Whole-cell proteome of human cortical astrocytes and three glioblastoma invasive-margin cell lines (rows 1–111 of 1342)

Total protein lysates were compared across commercial primary human cortical astrocytes and three glioblastoma cell lines (GIN8, GIN28, GIN31) derived from the 5-ALA-fluorescent invasive margin of IDH wild-type tumours. Each tumour line comes from a different patient, and the invasive margin is a proxy for the residual disease left after surgery. The astrocytes are of fetal origin and were grown in a specialised astrocyte medium with low serum, while the tumour lines were grown in DMEM with 10% fetal bovine serum.

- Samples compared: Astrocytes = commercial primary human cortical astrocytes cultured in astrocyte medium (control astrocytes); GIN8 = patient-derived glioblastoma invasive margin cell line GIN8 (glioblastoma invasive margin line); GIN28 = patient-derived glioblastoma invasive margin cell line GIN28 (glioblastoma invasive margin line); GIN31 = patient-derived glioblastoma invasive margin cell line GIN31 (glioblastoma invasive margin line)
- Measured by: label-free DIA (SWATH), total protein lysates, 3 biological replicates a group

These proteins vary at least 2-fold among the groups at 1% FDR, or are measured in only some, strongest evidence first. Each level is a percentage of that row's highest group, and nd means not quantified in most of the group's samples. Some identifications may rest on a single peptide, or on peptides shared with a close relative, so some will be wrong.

{"Symbol": "HMGA2", "Accession": "P52926", "Astrocytes": 100, "GIN8": 11, "GIN28": 2, "GIN31": 1}
{"Symbol": "FN1", "Accession": "P02751", "Astrocytes": 100, "GIN8": 7, "GIN28": 32, "GIN31": 2}
{"Symbol": "NT5E", "Accession": "P21589", "Astrocytes": 17, "GIN8": 4, "GIN28": 7, "GIN31": 100}
{"Symbol": "S100A13", "Accession": "Q99584", "Astrocytes": 100, "GIN8": 27, "GIN28": 4, "GIN31": 55}
{"Symbol": "COL6A3", "Accession": "P12111", "Astrocytes": 5, "GIN8": 100, "GIN28": 84, "GIN31": 2}
{"Symbol": "TAGLN", "Accession": "Q01995", "Astrocytes": 100, "GIN8": 4, "GIN28": 9, "GIN31": 83}
{"Symbol": "OCIAD2", "Accession": "Q56VL3", "Astrocytes": 100, "GIN8": 10, "GIN28": 6, "GIN31": 14}
{"Symbol": "ANLN", "Accession": "Q9NQW6", "Astrocytes": 4, "GIN8": 47, "GIN28": 9, "GIN31": 100}
{"Symbol": "ALCAM", "Accession": "Q13740", "Astrocytes": 11, "GIN8": 8, "GIN28": 6, "GIN31": 100}
{"Symbol": "IGF2BP1", "Accession": "Q9NZI8", "Astrocytes": 100, "GIN8": 25, "GIN28": 4, "GIN31": "nd"}
{"Symbol": "H1-0", "Accession": "P07305", "Astrocytes": 38, "GIN8": 100, "GIN28": 7, "GIN31": 9}
{"Symbol": "PLD3", "Accession": "Q8IV08", "Astrocytes": 100, "GIN8": 7, "GIN28": 8, "GIN31": 14}
{"Symbol": "ADGRE5", "Accession": "P48960", "Astrocytes": 14, "GIN8": 30, "GIN28": 7, "GIN31": 100}
{"Symbol": "COL18A1", "Accession": "P39060", "Astrocytes": 100, "GIN8": 28, "GIN28": 5, "GIN31": 10}
{"Symbol": "PVR", "Accession": "P15151", "Astrocytes": 21, "GIN8": 5, "GIN28": 15, "GIN31": 100}
{"Symbol": "FADS2", "Accession": "O95864", "Astrocytes": 100, "GIN8": 6, "GIN28": 34, "GIN31": 25}
{"Symbol": "SERPINE1", "Accession": "P05121", "Astrocytes": 100, "GIN8": 8, "GIN28": 26, "GIN31": 31}
{"Symbol": "PODXL", "Accession": "O00592", "Astrocytes": "nd", "GIN8": 5, "GIN28": "nd", "GIN31": 100}
{"Symbol": "B4GALT1", "Accession": "P15291", "Astrocytes": 39, "GIN8": 12, "GIN28": 100, "GIN31": 9}
{"Symbol": "PRXL2A", "Accession": "Q9BRX8", "Astrocytes": 100, "GIN8": 42, "GIN28": 7, "GIN31": 26}
{"Symbol": "RAC2", "Accession": "P15153", "Astrocytes": 11, "GIN8": 64, "GIN28": 100, "GIN31": 82}
{"Symbol": "AK4", "Accession": "P27144", "Astrocytes": 11, "GIN8": 17, "GIN28": 100, "GIN31": 22}
{"Symbol": "CAVIN1", "Accession": "Q6NZI2", "Astrocytes": 30, "GIN8": 42, "GIN28": 12, "GIN31": 100}
{"Symbol": "RRAS2", "Accession": "P62070", "Astrocytes": 20, "GIN8": 13, "GIN28": 12, "GIN31": 100}
{"Symbol": "DDX49", "Accession": "Q9Y6V7", "Astrocytes": 68, "GIN8": 86, "GIN28": 100, "GIN31": 9}
{"Symbol": "PML", "Accession": "P29590", "Astrocytes": 8, "GIN8": 49, "GIN28": 100, "GIN31": 24}
{"Symbol": "DCLK1", "Accession": "O15075", "Astrocytes": 19, "GIN8": 7, "GIN28": 100, "GIN31": 37}
{"Symbol": "RACGAP1", "Accession": "Q9H0H5", "Astrocytes": 10, "GIN8": 67, "GIN28": 19, "GIN31": 100}
{"Symbol": "NHERF1", "Accession": "O14745", "Astrocytes": "nd", "GIN8": 12, "GIN28": 6, "GIN31": 100}
{"Symbol": "CTSZ", "Accession": "Q9UBR2", "Astrocytes": 99, "GIN8": 100, "GIN28": "nd", "GIN31": 10}
{"Symbol": "GOLGA4", "Accession": "Q13439", "Astrocytes": 100, "GIN8": 4, "GIN28": 88, "GIN31": 3}
{"Symbol": "TGM2", "Accession": "P21980", "Astrocytes": 100, "GIN8": 8, "GIN28": 15, "GIN31": 13}
{"Symbol": "FDPS", "Accession": "P14324", "Astrocytes": 100, "GIN8": 29, "GIN28": 4, "GIN31": 9}
{"Symbol": "CSPG4", "Accession": "Q6UVK1", "Astrocytes": 13, "GIN8": 12, "GIN28": "nd", "GIN31": 100}
{"Symbol": "TP53I11", "Accession": "O14683", "Astrocytes": 11, "GIN8": 90, "GIN28": 100, "GIN31": "nd"}
{"Symbol": "CD59", "Accession": "P13987", "Astrocytes": 65, "GIN8": 13, "GIN28": 16, "GIN31": 100}
{"Symbol": "SIRPA", "Accession": "P78324", "Astrocytes": "nd", "GIN8": "nd", "GIN28": 9, "GIN31": 100}
{"Symbol": "THY1", "Accession": "P04216", "Astrocytes": 13, "GIN8": 21, "GIN28": 16, "GIN31": 100}
{"Symbol": "APOL2", "Accession": "Q9BQE5", "Astrocytes": 14, "GIN8": 73, "GIN28": 100, "GIN31": 31}
{"Symbol": "COL1A1", "Accession": "P02452", "Astrocytes": 100, "GIN8": 29, "GIN28": 28, "GIN31": 8}
{"Symbol": "TGFBI", "Accession": "Q15582", "Astrocytes": 19, "GIN8": 83, "GIN28": 100, "GIN31": 9}
{"Symbol": "HLA-B", "Accession": "P01889", "Astrocytes": 16, "GIN8": 100, "GIN28": 33, "GIN31": 16}
{"Symbol": "FDXR", "Accession": "P22570", "Astrocytes": 100, "GIN8": 37, "GIN28": 15, "GIN31": 13}
{"Symbol": "RP2", "Accession": "O75695", "Astrocytes": 23, "GIN8": 18, "GIN28": 9, "GIN31": 100}
{"Symbol": "CDK11B/CDK11A", "Accession": "P21127", "Astrocytes": 7, "GIN8": 82, "GIN28": 83, "GIN31": 100}
{"Symbol": "HMGN5", "Accession": "P82970", "Astrocytes": 10, "GIN8": 100, "GIN28": 16, "GIN31": "nd"}
{"Symbol": "COL6A2", "Accession": "P12110", "Astrocytes": 23, "GIN8": 100, "GIN28": 65, "GIN31": 14}
{"Symbol": "NCOR1", "Accession": "O75376", "Astrocytes": "nd", "GIN8": 78, "GIN28": 10, "GIN31": 100}
{"Symbol": "ITGA3", "Accession": "P26006", "Astrocytes": 34, "GIN8": 38, "GIN28": 15, "GIN31": 100}
{"Symbol": "GTF2I", "Accession": "P78347", "Astrocytes": 15, "GIN8": 100, "GIN28": 53, "GIN31": 83}
{"Symbol": "NHERF2", "Accession": "Q15599", "Astrocytes": 15, "GIN8": 18, "GIN28": 31, "GIN31": 100}
{"Symbol": "RRAS", "Accession": "P10301", "Astrocytes": 49, "GIN8": 18, "GIN28": 15, "GIN31": 100}
{"Symbol": "GLG1", "Accession": "Q92896", "Astrocytes": 100, "GIN8": 16, "GIN28": 39, "GIN31": 15}
{"Symbol": "C4A", "Accession": "P0C0L4", "Astrocytes": 16, "GIN8": 31, "GIN28": 36, "GIN31": 100}
{"Symbol": "FLNC", "Accession": "Q14315", "Astrocytes": 59, "GIN8": 31, "GIN28": 20, "GIN31": 100}
{"Symbol": "KIF23", "Accession": "Q02241", "Astrocytes": 11, "GIN8": 74, "GIN28": 30, "GIN31": 100}
{"Symbol": "GNA11", "Accession": "P29992", "Astrocytes": 30, "GIN8": 17, "GIN28": 18, "GIN31": 100}
{"Symbol": "TCOF1", "Accession": "Q13428", "Astrocytes": 13, "GIN8": 100, "GIN28": 38, "GIN31": 48}
{"Symbol": "MME", "Accession": "P08473", "Astrocytes": 15, "GIN8": 19, "GIN28": "nd", "GIN31": 100}
{"Symbol": "SOD2", "Accession": "P04179", "Astrocytes": 17, "GIN8": 61, "GIN28": 46, "GIN31": 100}
{"Symbol": "RBMS2", "Accession": "Q15434", "Astrocytes": 100, "GIN8": 24, "GIN28": 13, "GIN31": 34}
{"Symbol": "COL6A1", "Accession": "P12109", "Astrocytes": 32, "GIN8": 100, "GIN28": 55, "GIN31": 16}
{"Symbol": "ITGA2", "Accession": "P17301", "Astrocytes": 90, "GIN8": 100, "GIN28": 22, "GIN31": 13}
{"Symbol": "MOXD1", "Accession": "Q6UVY6", "Astrocytes": 36, "GIN8": 31, "GIN28": 11, "GIN31": 100}
{"Symbol": "MCM4", "Accession": "P33991", "Astrocytes": 13, "GIN8": 100, "GIN28": 70, "GIN31": 44}
{"Symbol": "ALDH4A1", "Accession": "P30038", "Astrocytes": 60, "GIN8": 16, "GIN28": 31, "GIN31": 100}
{"Symbol": "CCN1", "Accession": "O00622", "Astrocytes": 19, "GIN8": 15, "GIN28": 23, "GIN31": 100}
{"Symbol": "RAB3B", "Accession": "P20337", "Astrocytes": 100, "GIN8": 79, "GIN28": 12, "GIN31": 24}
{"Symbol": "CD81", "Accession": "P60033", "Astrocytes": 31, "GIN8": 24, "GIN28": 15, "GIN31": 100}
{"Symbol": "PYCR1", "Accession": "P32322", "Astrocytes": 61, "GIN8": 19, "GIN28": 100, "GIN31": 51}
{"Symbol": "FLNB", "Accession": "O75369", "Astrocytes": 70, "GIN8": 17, "GIN28": "nd", "GIN31": 100}
{"Symbol": "LMO7", "Accession": "Q8WWI1", "Astrocytes": 22, "GIN8": 15, "GIN28": "nd", "GIN31": 100}
{"Symbol": "PDK1", "Accession": "Q15118", "Astrocytes": 49, "GIN8": 29, "GIN28": 100, "GIN31": 16}
{"Symbol": "RCC2", "Accession": "Q9P258", "Astrocytes": 20, "GIN8": 53, "GIN28": 100, "GIN31": 15}
{"Symbol": "GNB2", "Accession": "P62879", "Astrocytes": 26, "GIN8": 26, "GIN28": 20, "GIN31": 100}
{"Symbol": "ORC5", "Accession": "O43913", "Astrocytes": 10, "GIN8": 100, "GIN28": 83, "GIN31": 10}
{"Symbol": "LGALS3BP", "Accession": "Q08380", "Astrocytes": 37, "GIN8": 82, "GIN28": 100, "GIN31": 12}
{"Symbol": "GLIPR2", "Accession": "Q9H4G4", "Astrocytes": 62, "GIN8": 15, "GIN28": 43, "GIN31": 100}
{"Symbol": "SLC38A2", "Accession": "Q96QD8", "Astrocytes": 33, "GIN8": 27, "GIN28": 11, "GIN31": 100}
{"Symbol": "GALNT2", "Accession": "Q10471", "Astrocytes": 100, "GIN8": 42, "GIN28": 79, "GIN31": 17}
{"Symbol": "SQOR", "Accession": "Q9Y6N5", "Astrocytes": 16, "GIN8": 100, "GIN28": 28, "GIN31": 69}
{"Symbol": "GLS", "Accession": "O94925", "Astrocytes": 19, "GIN8": 40, "GIN28": 34, "GIN31": 100}
{"Symbol": "UFSP2", "Accession": "Q9NUQ7", "Astrocytes": 100, "GIN8": 32, "GIN28": 17, "GIN31": 14}
{"Symbol": "NCAM1", "Accession": "P13591", "Astrocytes": "nd", "GIN8": 19, "GIN28": "nd", "GIN31": 100}
{"Symbol": "S100A11", "Accession": "P31949", "Astrocytes": 100, "GIN8": 20, "GIN28": 16, "GIN31": 18}
{"Symbol": "MCM3", "Accession": "P25205", "Astrocytes": 17, "GIN8": 100, "GIN28": 71, "GIN31": 52}
{"Symbol": "IGFBP7", "Accession": "Q16270", "Astrocytes": 100, "GIN8": 13, "GIN28": 14, "GIN31": 58}
{"Symbol": "MAP1B", "Accession": "P46821", "Astrocytes": 100, "GIN8": 33, "GIN28": 39, "GIN31": 22}
{"Symbol": "MAN2A1", "Accession": "Q16706", "Astrocytes": 100, "GIN8": 23, "GIN28": 43, "GIN31": 18}
{"Symbol": "MGST1", "Accession": "P10620", "Astrocytes": 49, "GIN8": 100, "GIN28": 67, "GIN31": 23}
{"Symbol": "SQSTM1", "Accession": "Q13501", "Astrocytes": 15, "GIN8": 35, "GIN28": 27, "GIN31": 100}
{"Symbol": "MYADM", "Accession": "Q96S97", "Astrocytes": 67, "GIN8": 19, "GIN28": 20, "GIN31": 100}
{"Symbol": "LAMC1", "Accession": "P11047", "Astrocytes": 41, "GIN8": 100, "GIN28": 16, "GIN31": 15}
{"Symbol": "TPX2", "Accession": "Q9ULW0", "Astrocytes": 21, "GIN8": 100, "GIN28": 17, "GIN31": 79}
{"Symbol": "FAM162A", "Accession": "Q96A26", "Astrocytes": 61, "GIN8": 35, "GIN28": 100, "GIN31": 24}
{"Symbol": "PLCB4", "Accession": "Q15147", "Astrocytes": 9, "GIN8": 21, "GIN28": "nd", "GIN31": 100}
{"Symbol": "AHNAK", "Accession": "Q09666", "Astrocytes": 37, "GIN8": 28, "GIN28": 18, "GIN31": 100}
{"Symbol": "GSN", "Accession": "P06396", "Astrocytes": 100, "GIN8": 84, "GIN28": 18, "GIN31": 45}
{"Symbol": "SCCPDH", "Accession": "Q8NBX0", "Astrocytes": 91, "GIN8": 100, "GIN28": 25, "GIN31": 48}
{"Symbol": "NLN", "Accession": "Q9BYT8", "Astrocytes": 100, "GIN8": 56, "GIN28": 73, "GIN31": 15}
{"Symbol": "QARS1", "Accession": "P47897", "Astrocytes": 31, "GIN8": 100, "GIN28": 9, "GIN31": 8}
{"Symbol": "GLT8D1", "Accession": "Q68CQ7", "Astrocytes": 100, "GIN8": 22, "GIN28": 80, "GIN31": 19}
{"Symbol": "ALDH2", "Accession": "P05091", "Astrocytes": 100, "GIN8": 64, "GIN28": 46, "GIN31": 24}
{"Symbol": "VTI1B", "Accession": "Q9UEU0", "Astrocytes": 100, "GIN8": 21, "GIN28": 15, "GIN31": 45}
{"Symbol": "ACOT7", "Accession": "O00154", "Astrocytes": 76, "GIN8": 88, "GIN28": 25, "GIN31": 100}
{"Symbol": "CRELD1", "Accession": "Q96HD1", "Astrocytes": 100, "GIN8": 57, "GIN28": 33, "GIN31": 9}
{"Symbol": "HSD17B4", "Accession": "P51659", "Astrocytes": 91, "GIN8": 100, "GIN28": 81, "GIN31": 22}
{"Symbol": "MCAM", "Accession": "P43121", "Astrocytes": 100, "GIN8": 56, "GIN28": 18, "GIN31": 39}
{"Symbol": "PHC2", "Accession": "Q8IXK0", "Astrocytes": 8, "GIN8": 100, "GIN28": 47, "GIN31": 100}
{"Symbol": "ITGA6", "Accession": "P23229", "Astrocytes": 89, "GIN8": 100, "GIN28": 15, "GIN31": 29}
{"Symbol": "TPI1", "Accession": "P60174", "Astrocytes": 88, "GIN8": 23, "GIN28": 100, "GIN31": 66}

Proteins typical of fetal or proliferative mesenchymal-like cells, such as HMGA2, IGF2BP1, transgelin and fibronectin, peak in the astrocytes, whereas surface proteins such as NT5E (CD73), ALCAM, podocalyxin and PVR peak in GIN31 and collagen VI alpha-3 is high in GIN8 and GIN28. The astrocytes and tumour lines differ in culture medium and serum as well as in disease state, so not every difference reflects malignancy. The three replicates in each group are repeat cultures of one line, from one patient or one astrocyte source, so they do not capture variation between individuals.